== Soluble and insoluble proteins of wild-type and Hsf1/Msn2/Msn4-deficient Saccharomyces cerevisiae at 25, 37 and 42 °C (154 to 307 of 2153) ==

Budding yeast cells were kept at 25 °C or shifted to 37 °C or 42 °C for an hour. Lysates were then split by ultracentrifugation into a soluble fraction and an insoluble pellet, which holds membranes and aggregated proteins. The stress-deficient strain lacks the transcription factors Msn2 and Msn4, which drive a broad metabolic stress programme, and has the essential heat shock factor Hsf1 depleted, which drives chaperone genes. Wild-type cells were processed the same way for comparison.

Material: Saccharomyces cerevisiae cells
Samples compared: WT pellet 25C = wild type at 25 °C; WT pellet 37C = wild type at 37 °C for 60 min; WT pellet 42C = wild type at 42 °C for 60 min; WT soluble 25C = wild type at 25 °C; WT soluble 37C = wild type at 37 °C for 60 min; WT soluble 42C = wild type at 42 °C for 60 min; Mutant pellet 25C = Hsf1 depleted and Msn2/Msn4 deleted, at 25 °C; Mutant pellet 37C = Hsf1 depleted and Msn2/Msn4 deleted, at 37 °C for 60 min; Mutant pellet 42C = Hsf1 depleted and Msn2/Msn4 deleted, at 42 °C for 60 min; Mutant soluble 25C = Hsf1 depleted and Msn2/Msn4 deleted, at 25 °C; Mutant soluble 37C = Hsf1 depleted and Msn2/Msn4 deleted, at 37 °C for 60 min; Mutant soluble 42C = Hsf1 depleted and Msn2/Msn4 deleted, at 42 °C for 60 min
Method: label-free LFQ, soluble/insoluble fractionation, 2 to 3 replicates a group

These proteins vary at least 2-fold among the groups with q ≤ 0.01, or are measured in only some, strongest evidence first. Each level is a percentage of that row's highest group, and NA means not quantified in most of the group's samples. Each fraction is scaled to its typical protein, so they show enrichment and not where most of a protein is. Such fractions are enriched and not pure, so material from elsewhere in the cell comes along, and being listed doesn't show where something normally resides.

gene_name	protein	WT pellet 25C	WT pellet 37C	WT pellet 42C	WT soluble 25C	WT soluble 37C	WT soluble 42C	Mutant pellet 25C	Mutant pellet 37C	Mutant pellet 42C	Mutant soluble 25C	Mutant soluble 37C	Mutant soluble 42C
YIR035C	Uncharacterized oxidoreductase YIR035C	3	NA	<1	53	93	69	<1	4	3	64	100	99
MMS2	Ubiquitin-conjugating enzyme variant MMS2	NA	<1	4	52	95	61	4	6	5	66	100	55
YGK1	5'-deoxynucleotidase YGK1	7	2	5	98	67	100	3	10	11	97	73	93
PGA2	Processing of GAS1 and ALP protein 2	100	67	34	NA	1	NA	93	46	43	NA	NA	NA
YLR179C	Uncharacterized protein YLR179C	5	6	10	59	59	58	7	13	39	100	97	96
SEC22	Protein transport protein SEC22	100	84	89	2	2	2	97	62	65	2	2	3
IGO1	mRNA stability protein IGO1	NA	7	NA	63	44	76	4	5	1	63	100	94
CPR1	Peptidyl-prolyl cis-trans isomerase	9	8	7	60	100	91	6	7	7	59	80	81
TDA3	Putative oxidoreductase TDA3	2	2	4	40	100	54	NA	7	NA	43	42	57
GOS1	Golgi SNAP receptor complex member 1	75	100	61	5	8	4	95	68	43	6	4	8
FUR1	Uracil phosphoribosyltransferase	12	6	10	78	58	88	9	11	17	79	70	100
RCF2	Respiratory supercomplex factor 2, mitochondrial	94	75	65	NA	9	2	100	43	38	NA	NA	1
PHB1	Prohibitin-1	84	100	59	1	1	2	95	47	33	<1	1	2
HSP150	Cell wall mannoprotein HSP150	2	5	4	4	3	6	3	54	100	5	26	33
GAD1	Glutamate decarboxylase	3	37	43	13	100	25	NA	4	2	<1	<1	NA
LSG1	Large subunit GTPase 1	75	86	92	78	61	37	71	66	100	64	30	3
TFS1	Carboxypeptidase Y inhibitor	<1	2	5	3	100	56	NA	<1	NA	<1	<1	<1
YOP1	Protein YOP1	65	100	90	2	1	6	59	32	20	1	<1	2
GSH2	Glutathione synthetase GSH2	5	<1	NA	76	57	69	3	8	2	64	48	100
NUC1	Mitochondrial nuclease	100	47	37	2	<1	1	72	24	33	1	1	3
SEM1	26S proteasome complex subunit SEM1	1	2	NA	32	33	58	2	2	NA	48	71	100
NUG1	Nuclear GTP-binding protein NUG1	88	72	100	46	37	29	89	62	80	37	26	2
SAM4	Homocysteine S-methyltransferase 2	11	4	9	73	69	74	9	15	13	87	92	100
SSH1	Sec sixty-one protein homolog	84	100	73	2	NA	NA	87	55	82	NA	NA	NA
YNR021W	UPF0674 endoplasmic reticulum membrane protein YNR021W	78	72	100	NA	<1	2	76	39	80	NA	NA	NA
HXT7/HXT6	High-affinity hexose transporter HXT7	46	100	70	1	2	3	31	18	16	1	<1	4
DNF1	Phospholipid-transporting ATPase DNF1	60	80	29	1	NA	NA	100	68	46	NA	NA	NA
VAC8	Vacuolar protein 8	78	100	65	6	9	7	84	64	67	6	8	10
OST1	Dolichyl-diphosphooligosaccharide--protein glycosyltransferase subunit 1	77	51	48	NA	NA	2	100	51	37	<1	NA	1
EMC2	ER membrane protein complex subunit 2	63	83	54	2	2	1	100	63	43	2	2	4
SUP35	Eukaryotic peptide chain release factor GTP-binding subunit	90	95	83	9	10	11	100	62	53	7	8	11
ERG3	Delta(7)-sterol 5(6)-desaturase ERG3	100	78	74	<1	NA	2	97	84	41	NA	NA	NA
SER1	Phosphoserine aminotransferase	9	5	8	49	69	68	11	13	16	68	83	100
RAS1	Ras-like protein 1	100	31	55	3	<1	NA	86	31	38	3	1	NA
GET2	Golgi to ER traffic protein 2	100	50	76	2	4	3	98	62	68	3	2	NA
TY2B-C	Transposon Ty2-C Gag-Pol polyprotein	10	20	10	3	3	2	12	100	14	2	11	3
NIT3	Omega-amidase NIT3	2	2	4	100	70	48	5	12	10	58	58	85
SHP1	UBX domain-containing protein 1	4	5	1	58	65	76	5	4	3	71	86	100
STI1	Heat shock protein STI1	9	26	22	35	75	100	11	8	10	50	57	67
YLR413W	Cell membrane protein YLR413W	82	57	12	9	7	3	100	28	26	12	10	14
RPS14B	Small ribosomal subunit protein uS11B	92	100	87	11	8	19	88	63	61	13	13	18
YSA1	ADP-ribose pyrophosphatase	4	7	5	51	37	73	3	6	6	40	100	77
YOR283W	Broad-specificity phosphatase YOR283W	14	5	2	64	57	77	13	15	13	72	74	100
RRP12	Ribosomal RNA-processing protein 12	84	67	100	32	32	22	83	67	76	40	17	3
TCB3	Tricalbin-3	97	100	74	3	1	4	85	46	43	1	5	8
GGC1	Mitochondrial GTP/GDP carrier protein 1	95	100	35	NA	1	<1	79	74	36	NA	NA	<1
NAS6	Probable 26S proteasome regulatory subunit p28	3	3	2	61	56	88	2	3	20	80	100	45
RIB5	Riboflavin synthase	5	2	10	61	47	67	5	7	13	77	100	94
CLC1	Clathrin light chain	6	4	6	55	75	74	3	4	3	54	100	97
CAR1	Arginase	3	4	11	60	87	52	2	26	13	100	72	98
ERV29	ER-derived vesicles protein ERV29	68	100	82	NA	2	4	81	74	81	NA	NA	NA
CDC14	Tyrosine-protein phosphatase CDC14	93	89	57	9	4	9	100	62	26	8	5	6
PHO86	Inorganic phosphate transporter PHO86	64	64	52	NA	<1	2	100	44	45	NA	NA	NA
ETT1	Enhancer of translation termination 1	37	22	100	94	100	31	37	51	90	97	71	5
HFD1	Fatty aldehyde dehydrogenase HFD1	71	100	82	8	3	<1	89	95	49	8	6	NA
EFB1	Elongation factor 1-beta	9	8	5	46	56	80	7	5	14	49	59	100
YMR196W	Uncharacterized protein YMR196W	NA	19	37	10	100	42	NA	NA	NA	<1	NA	NA
BNA7	Kynurenine formamidase	2	NA	NA	64	90	64	3	15	3	73	60	100
ADE1	Phosphoribosylaminoimidazole-succinocarboxamide synthase	6	1	4	67	52	58	5	15	10	67	100	77
GLO2	Hydroxyacylglutathione hydrolase, cytoplasmic isozyme	1	NA	NA	42	74	74	1	1	<1	52	100	88
DAP1	Damage response protein 1	5	3	4	49	58	32	6	NA	14	100	89	35
CIT2	Citrate synthase, peroxisomal	1	1	6	3	6	8	2	8	100	5	10	21
IPP1	Inorganic pyrophosphatase	12	10	10	62	73	78	15	14	15	69	100	96
HNT1	Adenosine 5'-monophosphoramidase HNT1	8	2	5	60	64	63	7	7	10	61	78	100
GOR1	Glyoxylate reductase 1	7	18	38	32	100	52	2	7	3	11	10	12
PDX3	Pyridoxamine 5'-phosphate oxidase	4	3	3	51	100	87	1	6	3	64	60	87
CBF1	Centromere-binding protein 1	11	15	5	31	45	53	13	9	6	54	70	100
YCP4	Flavoprotein-like protein YCP4	95	100	55	4	8	11	90	55	90	4	3	2
URA1	Dihydroorotate dehydrogenase (fumarate)	11	4	5	94	78	85	11	7	15	97	94	100
YAR1	Ankyrin repeat-containing protein YAR1	15	5	16	91	84	100	18	15	41	95	93	100
YPR1	Aldehyde reductase YPR1	9	6	7	52	90	65	7	20	11	65	94	100
RBL2	Tubulin-specific chaperone A	<1	1	1	56	40	47	1	1	2	60	100	49
ERV46	ER-derived vesicles protein ERV46	100	88	49	NA	NA	<1	98	65	56	NA	NA	NA
AZR1	Azole resistance protein 1	44	44	25	1	7	NA	100	38	38	4	NA	NA
TY1B-MR1	Transposon Ty1-MR1 Gag-Pol polyprotein	66	100	36	13	10	8	64	52	36	8	9	5
URA4	Dihydroorotase	7	3	2	74	100	94	8	16	10	59	77	81
ATP4	ATP synthase subunit 4, mitochondrial	84	85	65	5	2	6	100	71	50	6	5	8
YOL057W	Probable dipeptidyl peptidase 3	6	2	8	63	62	80	3	45	19	100	80	95
ELO2	Fatty acid elongase 2	87	77	74	2	NA	2	100	52	56	<1	NA	4
REG1	Resistance to glucose repression protein 1	1	NA	NA	43	52	26	NA	<1	NA	57	100	70
YCK2	Casein kinase I homolog 2	100	99	80	8	7	11	89	70	71	9	5	12
SCS7	Ceramide very long chain fatty acid hydroxylase SCS7	100	81	46	5	4	5	85	46	46	6	4	5
FAA1	Long-chain-fatty-acid--CoA ligase 1	100	95	84	11	12	14	80	80	66	11	10	12
ENO2	Enolase 2	11	9	12	70	100	78	11	18	20	64	91	89
PAC10	Prefoldin subunit 3	7	NA	10	74	59	81	2	8	17	86	100	89
SRP101	Signal recognition particle receptor subunit alpha homolog	71	100	80	12	8	8	87	73	77	19	15	4
RPP1A	Large ribosomal subunit protein P1A	2	7	2	41	48	61	6	2	<1	85	100	89
PHO3	Constitutive acid phosphatase	9	6	10	69	71	75	7	6	13	100	85	97
REE1	Regulation of enolase protein 1	9	4	13	82	60	73	3	10	8	95	60	100
SUR7	Protein SUR7	100	61	57	NA	NA	3	95	41	36	NA	NA	NA
FPR2	Peptidyl-prolyl cis-trans isomerase FPR2	3	7	5	90	90	62	NA	23	7	82	76	100
SMX2	Small nuclear ribonucleoprotein G	7	7	5	74	58	73	7	8	11	70	82	100
ERV25	Endoplasmic reticulum vesicle protein 25	79	100	50	1	5	3	75	54	49	NA	NA	3
PRX1	Peroxiredoxin PRX1, mitochondrial	16	26	19	52	100	73	3	7	8	20	22	22
RAD23	UV excision repair protein RAD23	13	10	9	84	73	73	13	11	12	81	100	73
ERG26	Sterol-4-alpha-carboxylate 3-dehydrogenase ERG26, decarboxylating	78	75	72	2	5	5	100	68	46	6	4	3
LCB4	Sphingoid long chain base kinase 4	81	44	83	2	4	NA	58	51	100	<1	NA	NA
HAM1	Inosine triphosphate pyrophosphatase	9	1	14	100	83	88	15	25	17	96	87	83
UTP10	U3 small nucleolar RNA-associated protein 10	92	83	82	17	11	10	100	57	50	15	8	NA
IST2	Increased sodium tolerance protein 2	84	97	79	7	6	7	100	63	55	8	11	12
CHS1	Chitin synthase 1	70	69	46	NA	NA	2	100	59	96	2	NA	5
GPM1	Phosphoglycerate mutase 1	14	12	17	71	100	79	13	25	28	75	93	67
SGT2	Small glutamine-rich tetratricopeptide repeat-containing protein 2	8	13	7	74	99	86	10	13	15	99	99	100
GNP1	High-affinity glutamine permease	76	36	5	3	6	NA	100	18	27	2	1	<1
TIM23	Mitochondrial import inner membrane translocase subunit TIM23	100	87	54	2	NA	2	99	65	27	2	NA	NA
ERG10	Acetyl-CoA acetyltransferase	15	10	10	64	64	78	17	20	23	93	99	100
GPP1	Glycerol-1-phosphate phosphohydrolase 1	16	8	14	68	72	80	12	32	40	73	100	77
YPT31	GTP-binding protein YPT31/YPT8	100	80	80	11	10	12	97	70	66	10	14	13
URA6	Uridylate kinase	3	1	3	66	75	64	6	4	2	78	100	94
RAS2	Ras-like protein 2	63	100	81	2	13	13	47	48	34	3	5	6
RHO1	GTP-binding protein RHO1	78	100	85	8	9	11	76	65	58	9	8	12
EMI2	Putative glucokinase-2	7	17	58	32	100	47	NA	3	2	10	9	15
MAE1	NAD-dependent malic enzyme, mitochondrial	62	47	85	67	61	24	51	63	100	70	26	7
FMP45	SUR7 family protein FMP45	NA	56	100	NA	<1	5	NA	NA	NA	NA	NA	NA
AIM29	Altered inheritance rate of mitochondria protein 29	4	4	5	100	57	72	5	3	4	56	78	99
YNL108C	Uncharacterized protein YNL108C	3	NA	41	91	47	40	5	28	59	100	95	7
UTR4	Enolase-phosphatase E1	5	1	28	94	100	34	3	4	21	58	55	14
SSO1	Protein SSO1	76	56	56	NA	2	NA	100	40	37	NA	6	9
YCR051W	Ankyrin repeat-containing protein YCR051W	6	1	19	81	71	60	2	3	29	100	59	56
DPL1	Sphingosine-1-phosphate lyase	100	100	66	NA	<1	NA	83	53	31	NA	NA	NA
CDC37	Hsp90 co-chaperone Cdc37	11	6	7	69	64	55	7	14	13	52	100	84
YNL208W	Uncharacterized protein YNL208W	9	18	27	52	51	48	4	13	21	50	100	70
TIM44	Mitochondrial import inner membrane translocase subunit TIM44	99	86	89	8	3	5	100	71	82	8	5	6
NOP4	Nucleolar protein 4	88	73	100	37	26	20	88	60	52	41	15	2
YBL036C	Pyridoxal phosphate homeostasis protein	13	5	9	80	87	78	11	16	18	73	95	100
TOM70	Mitochondrial import receptor subunit TOM70	80	80	52	8	11	14	100	60	64	12	13	9
ERG13	Hydroxymethylglutaryl-CoA synthase	21	11	19	83	74	86	19	16	17	89	89	100
PNO1	Pre-rRNA-processing protein PNO1	83	42	100	41	18	22	91	61	60	42	11	5
EXG1	Glucan 1,3-beta-glucosidase I/II	15	4	3	81	47	42	17	26	20	100	54	52
ADE17	Bifunctional purine biosynthesis protein ADE17	NA	2	4	1	52	15	NA	100	6	10	37	7
GPP2	Glycerol-1-phosphate phosphohydrolase 2	NA	3	1	23	100	49	2	15	7	25	99	36
DOG2/DOG1	2-deoxyglucose-6-phosphate phosphatase 2	6	3	7	41	78	84	3	35	8	27	100	64
GPA1	Guanine nucleotide-binding protein alpha-1 subunit	99	68	59	3	2	NA	100	46	37	2	3	NA
ATP3	ATP synthase subunit gamma, mitochondrial	100	97	76	12	8	19	88	75	67	11	11	15
ARO3	Phospho-2-dehydro-3-deoxyheptonate aldolase, phenylalanine-inhibited	11	4	11	72	73	72	14	15	19	67	88	100
ARC15	Actin-related protein 2/3 complex subunit 5	5	5	4	61	89	79	6	6	4	79	89	100
TPI1	Triosephosphate isomerase	13	9	11	50	72	67	11	15	17	53	100	76
UTP8	U3 small nucleolar RNA-associated protein 8	100	68	66	25	17	7	93	52	48	18	15	4
MLC1	Myosin light chain 1	7	8	5	48	56	62	8	11	9	64	70	100
GLO1	Glyoxalase I	10	40	94	57	50	67	5	100	66	79	43	47
PAA1	Polyamine N-acetyltransferase 1	10	8	22	80	100	57	9	26	34	91	81	72
MDM38	Mitochondrial distribution and morphology protein 38	100	66	62	7	2	8	86	70	63	10	9	11
MNN11	Probable alpha-1,6-mannosyltransferase MNN11	100	79	36	2	3	5	84	67	60	4	NA	2
PTR2	Peptide transporter PTR2	91	60	23	NA	NA	NA	100	51	62	3	NA	6
YDL086W	Putative carboxymethylenebutenolidase	16	10	13	51	70	70	15	16	16	62	68	100
ZPR1	Zinc finger chaperone ZPR1	14	14	35	45	58	100	12	9	18	46	42	63
HSP82	ATP-dependent molecular chaperone HSP82	8	50	100	8	73	93	12	10	16	12	16	13
TPS2	Trehalose-phosphatase	25	55	61	24	100	63	10	19	11	11	12	11
ALO1	D-arabinono-1,4-lactone oxidase	100	93	67	13	12	16	91	62	51	12	9	16
COF1	Cofilin	11	8	9	53	74	63	8	9	11	60	61	100
ARO4	Phospho-2-dehydro-3-deoxyheptonate aldolase, tyrosine-inhibited	13	10	18	68	60	74	11	16	22	75	69	100
IRC24	Benzil reductase ((S)-benzoin forming) IRC24	NA	2	3	54	50	55	3	11	9	72	100	92
NIC96	Nucleoporin NIC96	100	87	81	10	3	2	77	74	42	7	1	1
YJL068C	S-formylglutathione hydrolase	3	6	10	40	100	66	3	20	3	51	64	58